Mycobacterium smegmatis whole-cell proteome with overexpression of M. tuberculosis PknB or its kinase-dead K40M form

PknB is an essential serine/threonine protein kinase of mycobacteria. It senses the cell envelope through extracellular PASTA domains and phosphorylates many proteins that control growth, division and cell-wall synthesis. Cultured M. smegmatis mc2155 carried either an empty vector, a vector overexpressing wild-type PknB from M. tuberculosis, or one expressing the K40M mutant, which lacks the catalytic lysine and cannot phosphorylate. Total protein was measured by label-free quantification of the lysates before any phosphopeptide enrichment.

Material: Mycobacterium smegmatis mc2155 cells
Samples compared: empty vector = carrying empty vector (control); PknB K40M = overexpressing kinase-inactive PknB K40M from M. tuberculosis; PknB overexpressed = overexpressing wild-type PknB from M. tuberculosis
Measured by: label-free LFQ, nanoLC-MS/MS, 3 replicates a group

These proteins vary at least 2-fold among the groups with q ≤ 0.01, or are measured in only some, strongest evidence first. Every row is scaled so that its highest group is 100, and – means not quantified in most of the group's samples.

Uncharacterized protein (MSMEG_1101): empty vector = <1, PknB K40M = 2, PknB overexpressed = 100; Haemophore haem-binding domain-containing protein (MSMEI_6401): empty vector = 11, PknB K40M = 16, PknB overexpressed = 100; Mycocerosic acid synthase-like polyketide synthase (pks5): empty vector = 100, PknB K40M = 97, PknB overexpressed = 16; Alpha/beta hydrolase fold protein (MSMEI_0113): empty vector = –, PknB K40M = 100, PknB overexpressed = 7; Anti-sigma-factor antagonist (MSMEI_0570): empty vector = 10, PknB K40M = 77, PknB overexpressed = 100; Urea amidolyase related protein (MSMEI_0424): empty vector = 16, PknB K40M = 31, PknB overexpressed = 100; Allophanate hydrolase subunit 1 (MSMEI_0425): empty vector = 20, PknB K40M = 33, PknB overexpressed = 100; Thiamine pyrophosphate enzyme-like TPP binding region (MSMEI_5668): empty vector = 14, PknB K40M = 13, PknB overexpressed = 100; Short-chain dehydrogenase/reductase SDR (MSMEI_0515): empty vector = 100, PknB K40M = 54, PknB overexpressed = 30; PASTA domain-containing protein (MSMEG_3674): empty vector = 100, PknB K40M = 91, PknB overexpressed = 40; Seven-bladed beta-propeller protein MSMEG_5308 (MSMEG_5308): empty vector = 34, PknB K40M = 51, PknB overexpressed = 100; Ferritin-like domain-containing protein (MSMEI_3340): empty vector = 32, PknB K40M = 47, PknB overexpressed = 100; Catalase (MSMEI_6052): empty vector = 39, PknB K40M = 41, PknB overexpressed = 100; Aconitate hydratase (MSMEI_1081): empty vector = 39, PknB K40M = 50, PknB overexpressed = 100; RNA polymerase sigma factor (mysB) from Mycobacterium smegmatis: empty vector = 38, PknB K40M = 54, PknB overexpressed = 100; MmpS3 protein (MSMEG_1932): empty vector = 94, PknB K40M = 100, PknB overexpressed = 36; Uncharacterized protein (MSMEG_1261): empty vector = 100, PknB K40M = 83, PknB overexpressed = 34; Glutaredoxin electron transport component of NRDEF (Glutaredoxin-like protein) NrdH (nrdH): empty vector = 80, PknB K40M = 100, PknB overexpressed = 46; Integral membrane protein (MSMEI_5635): empty vector = 100, PknB K40M = 84, PknB overexpressed = 36; Putative transcriptional regulatory protein (MSMEI_3060): empty vector = 34, PknB K40M = 49, PknB overexpressed = 100; Cell envelope-related transcriptional attenuator (MSMEI_5621): empty vector = 100, PknB K40M = 54, PknB overexpressed = 40; Diaminobutyrate--2-oxoglutarate aminotransferase (MSMEI_3810): empty vector = 37, PknB K40M = 48, PknB overexpressed = 100.
Luciferase-like protein (MSMEI_1748): empty vector = 49, PknB K40M = 67, PknB overexpressed = 100; FHA domain containing protein (MSMEI_5467): empty vector = 34, PknB K40M = 49, PknB overexpressed = 100; Serine protease PepD (MSMEI_5334): empty vector = 49, PknB K40M = 70, PknB overexpressed = 100; IF2 family translation initiation factor (MSMEI_1908): empty vector = 48, PknB K40M = 55, PknB overexpressed = 100; ABC transporter (ATP-binding protein) (MSMEI_1665): empty vector = 100, PknB K40M = 87, PknB overexpressed = 50; Methylase, putative (MSMEG_1771): empty vector = 37, PknB K40M = 41, PknB overexpressed = 100; Transcriptional regulator WhiB7 (whiB7): empty vector = 100, PknB K40M = 79, PknB overexpressed = 46; Ribosome hibernation promoting factor (hpf): empty vector = 44, PknB K40M = 49, PknB overexpressed = 100; Beta-lactamase-like protein (MSMEI_4775): empty vector = 49, PknB K40M = 43, PknB overexpressed = 100; ABC sugar transporter, ATPase subunit (MSMEI_1671): empty vector = 100, PknB K40M = 89, PknB overexpressed = 47; DUF4352 domain-containing protein (MSMEI_1202): empty vector = 100, PknB K40M = 61, PknB overexpressed = 49; ScoMcrA-like DNA sulfur-binding domain-containing protein (MSMEI_1213): empty vector = 100, PknB K40M = 83, PknB overexpressed = 49; Linear gramicidin synthetase subunit B (MSMEG_4511): empty vector = 51, PknB K40M = 50, PknB overexpressed = 100.

Few proteins move, and where they do the kinase-dead strain mostly sits near the empty-vector control, so the active kinase is the likely cause. Two neighbouring genes for urea and allophanate breakdown (MSMEI_0424 and MSMEI_0425) rise together with active PknB, as do catalase, aconitase and the ribosome hibernation factor. The polyketide synthase Pks5, the mycolic-acid transport accessory protein MmpS3 and the stress regulator WhiB7 are lower.